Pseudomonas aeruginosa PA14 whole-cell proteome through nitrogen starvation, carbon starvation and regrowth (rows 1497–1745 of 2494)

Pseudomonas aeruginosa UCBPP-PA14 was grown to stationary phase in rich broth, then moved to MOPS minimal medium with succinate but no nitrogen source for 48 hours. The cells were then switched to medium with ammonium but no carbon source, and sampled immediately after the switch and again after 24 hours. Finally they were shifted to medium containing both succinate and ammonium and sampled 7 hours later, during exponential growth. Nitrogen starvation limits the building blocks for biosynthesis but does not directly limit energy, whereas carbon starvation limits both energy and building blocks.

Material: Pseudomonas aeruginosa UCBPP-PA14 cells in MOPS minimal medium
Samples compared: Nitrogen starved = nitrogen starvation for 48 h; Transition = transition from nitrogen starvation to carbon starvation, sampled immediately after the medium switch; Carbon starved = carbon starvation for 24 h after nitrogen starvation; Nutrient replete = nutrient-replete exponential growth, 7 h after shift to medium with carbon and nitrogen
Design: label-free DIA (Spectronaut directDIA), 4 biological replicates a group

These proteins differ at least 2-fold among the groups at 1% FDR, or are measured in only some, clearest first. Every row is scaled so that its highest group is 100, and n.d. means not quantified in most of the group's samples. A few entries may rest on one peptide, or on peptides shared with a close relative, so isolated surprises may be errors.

Gene name	Protein id	Name	Nitrogen starved	Transition	Carbon starved	Nutrient replete
serB	A0A0H2ZI51	O-phosphoserine phosphohydrolase	40	38	39	100
topA	A0A0H2ZBW1	DNA topoisomerase 1	44	41	40	100
PA14_21720	A0A0H2ZE00	Putative transcriptional regulator, AraC family	15	18	n.d.	100
PA14_27360	A0A0H2ZCT2	Putative enoyl-CoA hydratase	63	72	100	29
PA14_19740	A0A0H2ZD28	Putative enoyl CoA-hydratase/isomerase family protein	92	90	100	41
PA14_56390	A0A0H2ZFF1	Putative acyltransferase	26	25	10	100
vfr	A0A0H2ZLY6	Cyclic AMP receptor-like protein	48	42	38	100
PA14_37150	A0A0H2ZAQ5	SnoaL-like domain-containing protein	65	100	95	26
mexA	A0A0H2ZKX6	RND multidrug efflux membrane fusion protein MexA	100	84	82	34
PA14_72710	A0A0H2ZIS0	Putative amino acid transporter	40	37	20	100
aruD	A0A0H2Z7C1	N-succinylglutamate 5-semialdehyde dehydrogenase	100	81	91	37
metF	A0A0H2ZKY2	Methylenetetrahydrofolate reductase	41	38	37	100
PA14_47520	A0A0H2Z850	Putative transcriptional regulator	77	96	100	30
inaA	A0A0H2ZGM1	InaA protein	66	79	14	100
exaB	A0A0H2ZAF3	Cytochrome c550	15	100	63	13
aceK	Q02JM4	Isocitrate dehydrogenase kinase/phosphatase	84	85	100	42
PA14_21700	A0A0H2ZDX6	Histidine kinase	72	100	93	27
yncB	A0A0H2ZAV6	Putative NADP-dependent oxidoreductase	95	96	100	36
PA14_10040	A0A0H2ZFZ0	Amidase family protein	45	48	59	100
rpsT	Q02GB4	Small ribosomal subunit protein bS20	21	23	25	100
PA14_53090	A0A0H2Z7I8	Probable transcriptional regulator	100	93	63	30
PA14_28530	A0A0H2ZCI5	Putative membrane protein	84	100	98	19
dnaN	A0A0H2ZIW1	Beta sliding clamp	45	38	44	100
uup	A0A0H2ZD00	ATP-binding protein Uup	24	27	31	100
PA14_56530	A0A0H2ZGJ6	Putative beta-lactamase	100	89	94	32
phzM	A0A0H2ZG51	Probable phenazine-specific methyltransferase	65	8	8	100
eutC	Q02SJ2	Ethanolamine ammonia-lyase small subunit	76	94	100	19
PA14_33590	A0A0H2ZBH3	Thiamine pyrophosphate-binding protein	33	18	17	100
PA14_10320	A0A0H2ZG80	Putative transcriptional regulator	42	42	13	100
recR	Q02K17	Recombination protein RecR	40	33	38	100
PA14_32460	A0A0H2ZAF2	Putative transcriptional regulator	42	20	7	100
nagE	A0A0H2ZF60	Putative Phosphotransferase system, N-acetylglucosamine-specific enzyme IIABC	61	61	33	100
trpD	Q02TB6	Anthranilate phosphoribosyltransferase	42	41	46	100
PA14_27570	A0A0H2ZCH1	Putative GAF domain-containing protein	33	35	38	100
PA14_07060	A0A0H2ZLG2	Metallophos domain-containing protein	22	60	100	94
cobJ	A0A0H2ZCP7	Precorrin-3 methylase CobJ	23	20	16	100
pac	A0A0H2Z6M3	Putative penicillin amidase	86	87	100	45
PA14_51570	A0A0H2Z7I9	Uncharacterized protein	34	24	29	100
yjbN	A0A0H2ZCN5	tRNA-dihydrouridine(20/20a) synthase	28	30	29	100
fabH	Q02QG7	Beta-ketoacyl-[acyl-carrier-protein] synthase III	100	76	83	10
PA14_67900	A0A0H2ZIX0	DUF2164 domain-containing protein	14	23	14	100
ispG	Q02RV7	4-hydroxy-3-methylbut-2-en-1-yl diphosphate synthase (flavodoxin)	41	45	43	100
PA14_06230	A0A0H2ZKB3	Putative cytosine/uracil/thiamine/allantoin permeases	100	45	15	n.d.
muiA	A0A0H2Z7S5	Putative mucoidy inhibitor A	89	78	100	37
psfA	A0A0H2ZL17	Putative glutathione S-transferase	32	51	63	100
gloA3	A0A0H2ZIJ3	Lactoylglutathione lyase	100	89	94	40
sucD	A0A0H2Z828	Succinate--CoA ligase	42	41	45	100
rlmF	Q02RZ9	Ribosomal RNA large subunit methyltransferase F	22	20	18	100
cysW	A0A0H2ZKS1	Sulfate transport protein CysW	27	32	35	100
PA14_12150	A0A0H2ZFR3	Probable epoxide hydrolase	100	97	26	17
PA14_38080	A0A0H2ZAC4	Putative cysteine proteases	31	29	38	100
PA14_50240	A0A0H2Z7U8	Flagellar protein FliT	100	56	14	63
PA14_05510	Q02TY9	UPF0312 protein PA14_05510	89	97	100	42
lysS	Q02RH2	Lysine--tRNA ligase	41	42	44	100
rmlC	A0A0H2ZIY2	dTDP-4-dehydrorhamnose 3,5-epimerase	100	91	92	34
PA14_56720	A0A0H2ZGJ8	Probable dehydrogenase	100	92	83	42
gyrB	A0A0H2ZJS1	DNA gyrase subunit B	44	41	41	100
PA14_04180	A0A0H2ZL19	BOF domain-containing protein	n.d.	14	n.d.	100
dhT	A0A0H2ZKY9	Dihydropyrimidinase	100	82	99	7
PA14_39610	A0A0H2ZA15	YcaO domain-containing protein	49	41	42	100
etfA	A0A0H2ZD42	Electron transfer flavoprotein alpha-subunit	44	50	52	100
frr	Q02RC5	Ribosome-recycling factor	43	47	53	100
PA14_07380	A0A0H2ZL94	DUF6985 domain-containing protein	57	51	33	100
tpiA	Q02FS4	Triosephosphate isomerase	45	46	49	100
fkl	A0A0H2ZHY2	Peptidyl-prolyl cis-trans isomerase	35	65	20	100
ycfH	A0A0H2ZD52	Putative deoxyribonuclease, TatD family	38	41	44	100
hemE	Q02EY3	Uroporphyrinogen decarboxylase	42	44	48	100
PA14_59845	A0A0H2ZM14	DUF2845 domain-containing protein	100	93	61	38
pyrG	Q02RA9	CTP synthase	50	46	47	100
yafJ	A0A0H2Z859	Putative glutamine amidotransferase	91	88	100	29
ada	A0A0H2ZAN4	O6-methylguanine-DNA methyltransferase	74	77	100	35
PA14_09780	A0A0H2ZF12	VOC family protein	93	100	82	33
PA14_31440	A0A0H2ZBV7	DUF4946 domain-containing protein	100	85	88	33
PA14_60630	A0A0H2ZHM6	Putative stomatin/prohibitin	27	25	21	100
apbA	A0A0H2ZFK5	2-dehydropantoate 2-reductase	100	93	72	32
PA14_20520	A0A0H2ZE63	Teneurin-like YD-shell domain-containing protein	17	14	21	100
yidC	Q02DE0	Membrane protein insertase YidC	43	41	44	100
potA	A0A0H2ZKK4	Spermidine/putrescine import ATP-binding protein PotA	100	85	89	42
blc	A0A0H2ZIU4	Outer membrane lipoprotein Blc	97	100	84	37
PA14_22660	A0A0H2ZDG1	ABC-type transporter, periplasmic component	91	95	100	39
phzH	A0A0H2ZJN6	Potential phenazine-modifying enzyme	100	59	68	9
parC	A0A0H2ZL55	DNA topoisomerase 4 subunit A	46	42	41	100
PA14_19320	A0A0H2ZED6	Phospholipase	25	35	37	100
lysA	A0A0H2ZJ02	Diaminopimelate decarboxylase	42	43	47	100
PA14_28280	A0A0H2ZBB1	Putative phenazine biosynthesis protein, PhzF family	26	34	37	100
PA14_24360	A0A0H2ZC12	Autotransporter domain-containing protein	10	59	45	100
mgtC	A0A0H2ZHS2	Protein MgtC	77	75	100	21
PA14_46620	A0A0H2Z7H2	Putative pyridine nucleotide-disulphide oxidoreductase	100	98	98	36
aruG	A0A0H2Z7B5	Arginine/ornithine succinyltransferase AII subunit	100	91	84	38
recG	A0A0H2ZJ60	ATP-dependent DNA helicase RecG	33	30	30	100
ubiC	Q02E05	Probable chorismate pyruvate-lyase	33	33	35	100
speH	Q02FP9	S-adenosylmethionine decarboxylase proenzyme	21	19	21	100
aroF	A0A0H2ZD36	Phospho-2-dehydro-3-deoxyheptonate aldolase	n.d.	13	48	100
PA14_27150	A0A0H2ZCK3	Putative ABC transporter, ATP-binding protein	95	90	100	39
ugpQ	A0A0H2ZD53	Putative phosphodiesterase	100	89	94	38
iscS	Q02RW8	Cysteine desulfurase IscS	45	43	49	100
fepB	A0A0H2ZFY0	Ferrienterobactin-binding periplasmic protein FepB	n.d.	n.d.	14	100
minC	Q02Q74	Probable septum site-determining protein MinC	39	46	41	100
proB	Q02GB2	Glutamate 5-kinase	43	42	40	100
rhdA	A0A0H2ZID7	Sulfurtransferase	48	44	36	100
PA14_00700	A0A0H2ZJP1	DSBA domain-containing protein	17	16	17	100
rimK	Q02EG7	Probable alpha-L-glutamate ligase	100	96	95	46
PA14_18850	A0A0H2ZE82	Putative lyase	9	21	13	100
arsH	A0A0H2ZB60	Putative arsenical resistance protein	n.d.	12	n.d.	100
PA14_06010	A0A0H2ZKM0	DUF2780 domain-containing protein	79	85	28	100
xdhB	A0A0H2Z975	Xanthine dehydrogenase	84	70	100	33
dsbA	Q02DM0	Thiol:disulfide interchange protein DsbA	84	91	100	41
PA14_50000	A0A0H2Z7Y4	DUF2132 domain-containing protein	29	45	32	100
PA14_01940	A0A0H2ZKH1	Putative RND efflux membrane fusion protein	100	92	96	38
aspC	A0A0H2ZHV0	Aminotransferase	45	40	48	100
pvdT	Q02MI4	Pyoverdine export ATP-binding/permease protein PvdT	10	8	9	100
PA14_15150	A0A0H2ZF53	Putative AraC-like transcriptional regulator	13	17	n.d.	100
fliJ	A0A0H2Z842	Flagellar FliJ protein	28	34	36	100
dadX	A0A0H2ZJ23	Alanine racemase	99	83	100	21
PA14_14550	A0A0H2ZF04	Uncharacterized protein	36	35	34	100
rhlB	Q02S21	ATP-dependent RNA helicase RhlB	44	44	48	100
PA14_19450	Q02QU2	UPF0502 protein PA14_19450	41	41	44	100
cobT	Q02JC0	Nicotinate-nucleotide--dimethylbenzimidazole phosphoribosyltransferase	45	38	33	100
PA14_19830	A0A0H2ZD23	DUF1329 domain-containing protein	79	82	100	24
dipZ2	A0A0H2ZAE4	Thiol:disulfide interchange protein DsbD	100	89	79	34
nagF	A0A0H2ZEU5	Phosphoenolpyruvate--protein phosphotransferase	56	66	36	100
ybeJ	A0A0H2Z7E7	Putative binding protein component of ABC transporter	86	94	100	43
cafA	A0A0H2ZH28	Cytoplasmic axial filament protein	96	95	100	43
PA14_58610	A0A0H2ZGP6	Putative membrane-associated, metal-dependent hydrolase	6	20	n.d.	100
suhB	A0A0H2ZE36	Inositol-1-monophosphatase	36	43	48	100
PA14_12760	A0A0H2ZFL6	Probable ATP-dependent RNA helicase	100	54	51	23
PA14_60000	A0A0H2ZHA0	Integrating conjugative element protein	9	n.d.	n.d.	100
PA14_00360	A0A0H2ZJZ0	Putative glycine betaine/L-proline ABC transporter, periplasmic substrate-binding protein	76	93	100	20
aroQ1	A0A0H2ZHW1	3-dehydroquinate dehydratase	36	28	28	100
PA14_05920	A0A0H2ZLD9	Putative membrane protein	87	92	100	34
popN	A0A0H2Z9M6	Type III secretion outer membrane protein PopN	45	37	10	100
aprD	A0A0H2ZLV1	Alkaline protease secretion protein AprD	35	16	10	100
PA14_51610	A0A0H2Z781	Uncharacterized protein	100	87	94	12
PA14_37820	A0A0H2ZAB3	DUF2235 domain-containing protein	34	35	37	100
PA14_48730	A0A0H2Z891	Putative pirin protein	75	89	100	39
cysS	Q02KT6	Cysteine--tRNA ligase	47	42	47	100
PA14_56540	A0A0H2ZFG1	Putative flavoprotein	97	95	100	19
serC	Q02PX3	Phosphoserine aminotransferase	46	45	46	100
leuS	Q02SF5	Leucine--tRNA ligase	46	47	48	100
PA14_26760	A0A0H2ZCW6	Putative transcriptional regulator	92	88	100	40
gcl	A0A0H2Z8L1	Glyoxylate carboligase	36	16	18	100
PA14_56880	A0A0H2ZFI5	Putative membrane fusion protein	94	93	100	37
PA14_10020	A0A0H2ZG99	GGACT domain-containing protein	18	31	20	100
murA	Q02GZ1	UDP-N-acetylglucosamine 1-carboxyvinyltransferase	38	45	49	100
paaH	A0A0H2Z879	Putative 3-hydroxyacyl-CoA dehydrogenase	100	23	75	67
PA14_24300	A0A0H2ZC15	DUF1329 domain-containing protein	37	43	44	100
ansB	A0A0H2Z7E2	Glutaminase-asparaginase	100	90	95	42
PA14_56040	A0A0H2ZGG6	Putative deacetylase	100	82	64	19
pqqC	Q02LD4	Pyrroloquinoline-quinone synthase	23	100	71	9
lepB	A0A0H2Z5X4	Signal peptidase I	38	45	41	100
rimM	Q02RL7	Ribosome maturation factor RimM	31	32	31	100
holC	A0A0H2ZFA3	DNA polymerase holoenzyme chi subunit	34	34	30	100
PA14_11260	A0A0H2ZG08	Putative NAD-dependent epimerase	40	42	44	100
PA14_38610	A0A0H2ZAD8	Putative short-chain fatty acid transporter	100	75	88	29
fliO	A0A0H2Z916	Flagellar protein	100	78	55	30
fiuA	A0A0H2ZKM8	Putative hydroxamate-type ferrisiderophore receptor	100	85	86	30
acpD	A0A0H2ZDU0	FMN dependent NADH:quinone oxidoreductase	100	82	24	16
gloA1	A0A0H2ZEI6	Lactoylglutathione lyase	80	76	100	41
thrS	Q02NP1	Threonine--tRNA ligase	49	41	45	100
PA14_72470	A0A0H2ZIQ2	Putative cytochrome c-type protein	n.d.	33	n.d.	100
PA14_34460	A0A0H2ZB86	Putative alkylhydroperoxidase	100	95	99	17
PA14_58840	A0A0H2ZFX9	DUF1780 domain-containing protein	18	17	32	100
tsp	A0A0H2ZCK1	Periplasmic tail-specific protease	53	64	39	100
lpxO2	A0A0H2Z7E1	Lipopolysaccharide biosynthetic protein LpxO2	71	72	34	100
icc	A0A0H2ZI99	3',5'-cyclic adenosine monophosphate phosphodiesterase CpdA	40	34	37	100
PA14_70110	A0A0H2ZJ26	Putative cardiolipin synthase	99	89	100	34
rpsU	Q02TI4	Small ribosomal subunit protein bS21	42	39	38	100
prpC	A0A0H2Z6P5	Citrate synthase	95	89	100	46
PA14_44390	A0A0H2Z9B1	Putative cytochrome c oxidase subunit	27	35	27	100
aroB	Q02EX9	3-dehydroquinate synthase	45	43	49	100
ycgB	A0A0H2ZLS6	Putative sporulation protein	90	85	100	36
yrbE	A0A0H2ZDP7	Intermembrane phospholipid transport system permease protein MlaE	89	93	100	42
PA14_69980	A0A0H2ZI56	Putative transcriptional regulator	37	60	64	100
tyrB	A0A0H2ZDC3	Aminotransferase	47	44	49	100
PA14_40790	A0A0H2Z9Z5	Putative transcriptional regulator	33	36	11	100
lpxA	Q02RB6	Acyl-[acyl-carrier-protein]--UDP-N-acetylglucosamine O-acyltransferase	47	46	52	100
PA14_19860	A0A0H2ZE96	Transglut_core2 domain-containing protein	96	91	100	45
PA14_13610	A0A0H2ZF71	Putative permease component of an ABC-type transpo	96	91	100	26
dppA5	A0A0H2ZI72	Probable di/tripeptide-binding protein 5	82	82	100	38
lysP	A0A0H2ZGG5	APC family lysine-specific permease	26	30	26	100
hisH1	A0A0H2ZIX2	Imidazole glycerol phosphate synthase subunit HisH	45	49	60	100
PA14_46900	A0A0H2Z8K3	Sn-glycerol-3-phosphate transporter	100	85	89	38
PA14_63780	A0A0H2ZHY6	Uncharacterized protein	12	100	41	17
PA14_01220	A0A0H2ZK33	Uncharacterized protein	47	28	34	100
PA14_43730	A0A0H2Z995	DUF3859 domain-containing protein	n.d.	10	n.d.	100
ilvD	Q02U62	Dihydroxy-acid dehydratase	43	47	54	100
kguD	A0A0H2ZB18	2-ketogluconate 6-phosphate reductase	100	94	95	31
pchP	A0A0H2ZJA9	Phosphorylcholine phosphatase	82	91	100	39
fliC	A0A0H2Z7X1	Flagellin	100	36	30	47
PA14_40280	A0A0H2ZA60	Peptidase	88	100	99	38
PA14_55080	A0A0H2Z762	Exonuc_VII_L domain-containing protein	100	87	40	38
oprM	A0A0H2ZKJ8	Major intrinsic multiple antibiotic resistance efflux outer membrane protein OprM	100	87	96	37
glnA	A0A0H2ZIV4	Glutamine synthetase	100	44	48	35
PA14_63860	A0A0H2ZH08	4HBT domain-containing protein	28	24	19	100
PA14_63330	A0A0H2ZI53	Putative glycerolphosphodiesterase	100	85	61	27
rrmA	A0A0H2Z858	rRNA methyltransferase	41	38	39	100
PA14_47060	A0A0H2Z868	Putative short chain dehydrogenase	100	89	68	35
flgI	Q02IQ1	Flagellar P-ring protein	70	39	31	100
PA14_30590	A0A0H2ZBY4	Putative outer membrane receptor protein	56	100	88	25
pdxA	A0A0H2ZLL0	4-hydroxythreonine-4-phosphate dehydrogenase	49	45	45	100
ompR	A0A0H2ZIR0	Two-component response regulator OmpR	100	93	98	48
msbA	A0A0H2ZHD7	Transport protein MsbA	38	36	33	100
PA14_02100	A0A0H2ZJA5	Thymidylate synthase	32	40	27	100
PA14_01970	A0A0H2ZJ93	Putative RND efflux transporter	100	69	80	35
PA14_27280	A0A0H2ZCT8	Putative transcriptional regulator, LysR family	100	97	88	43
PA14_34230	A0A0H2ZBC3	Putative ATPase	41	33	37	100
PA14_28460	A0A0H2ZCJ8	DUF2789 domain-containing protein	20	38	100	11
ruvA	Q02IC8	Holliday junction branch migration complex subunit RuvA	45	41	41	100
PA14_67830	A0A0H2ZIW9	Exo-alpha-sialidase	21	28	22	100
tyrZ	A0A0H2ZKQ1	Tyrosine--tRNA ligase	47	43	48	100
PA14_14290	A0A0H2ZFA8	GST N-terminal domain-containing protein	31	41	59	100
PA14_14490	A0A0H2ZFE4	Putative hydrolase	41	14	n.d.	100
mdcH	A0A0H2ZJE9	Malonyl CoA-acyl carrier protein transacylase	27	56	100	n.d.
cntO	A0A0H2ZI93	Metal-pseudopaline receptor CntO	100	71	100	20
iscU	A0A0H2ZEZ6	Iron-sulfur cluster assembly scaffold protein IscU	37	41	46	100
PA14_59100	A0A0H2ZH14	Helix-turn-helix domain-containing protein	34	21	17	100
pfeA	A0A0H2ZC38	Ferric enterobactin receptor	25	19	24	100
PA14_35470	A0A0H2Z9U3	XRE family transcriptional regulator	100	74	83	36
dsdA	Q02QJ1	Probable D-serine dehydratase	51	50	48	100
tonB	A0A0H2ZJP3	Protein TonB	11	32	21	100
PA14_17380	A0A0H2ZEH9	Putative transcriptional regulator, LysR family	45	41	33	100
PA14_34070	A0A0H2ZB54	Type VI secretion system contractile sheath small subunit	27	34	22	100
PA14_41260	A0A0H2Z8P1	Putative two-component response regulator	38	39	34	100
PA14_05290	Q02U07	UPF0301 protein PA14_05290	39	34	38	100
gnyA	A0A0H2ZA94	Alpha subunit of geranoyl-CoA carboxylase, GnyA	100	91	88	38
PA14_27140	A0A0H2ZCU8	Putative ABC transporter, permease protein	91	90	100	42
PA14_13110	A0A0H2ZFJ2	Probable medium-chain acyl-CoA ligase	64	99	100	38
PA14_47880	A0A0H2Z771	Putative transcriptional regulator	100	90	71	32
PA14_35230	A0A0H2ZB42	Putative efflux protein	53	44	30	100
PA14_58240	A0A0H2ZFS8	DUF2300 domain-containing protein	23	31	34	100
PA14_66350	A0A0H2ZIN3	Putative acyl-CoA dehydrogenase	34	50	29	100
ribA	Q02SL4	GTP cyclohydrolase-2	42	42	42	100
gbdR	A0A0H2ZIC3	HTH-type transcriptional regulator GbdR	100	24	n.d.	19
PA14_64290	A0A0H2ZI13	Putative permease of ABC transporter	94	100	87	17
merP	A0A0H2ZF85	Periplasmic mercury ion-binding protein	83	100	31	65
PA14_33190	A0A0H2ZBK2	FUSC family protein	12	100	8	n.d.
PA14_17350	A0A0H2ZEQ2	Putative redox protein	21	25	24	100
PA14_68920	A0A0H2ZJ33	Putative transcriptional regulator, LysR family	100	90	81	29
wspA	A0A0H2ZEY3	Putative methyl-accepting chemotaxis transducer	100	85	94	43
PA14_64000	A0A0H2ZH16	Putative translation initiation factor SUI1	38	49	45	100
PA14_58010	A0A0H2ZGU0	Tetratricopeptide repeat protein	100	13	11	81
PA14_32880	A0A0H2ZBK4	Methyltransf_25 domain-containing protein	100	75	68	31
purF	A0A0H2ZC62	Amidophosphoribosyltransferase	42	46	44	100
PA14_48660	A0A0H2Z847	Putative membrane protein	94	99	11	100
PA14_13590	A0A0H2ZFF7	Putative permease of ABC-type transporter	81	81	100	34
PA14_14370	A0A0H2ZFF4	Putative ABC-transporter ATP-binding component	46	42	46	100
PA14_42010	A0A0H2Z9J7	Putative glutamine amidotransferase	100	94	31	69
pheT	A0A0H2ZC85	Phenylalanine--tRNA ligase beta subunit	50	41	48	100
PA14_21480	A0A0H2ZDW8	DUF3304 domain-containing protein	82	94	100	31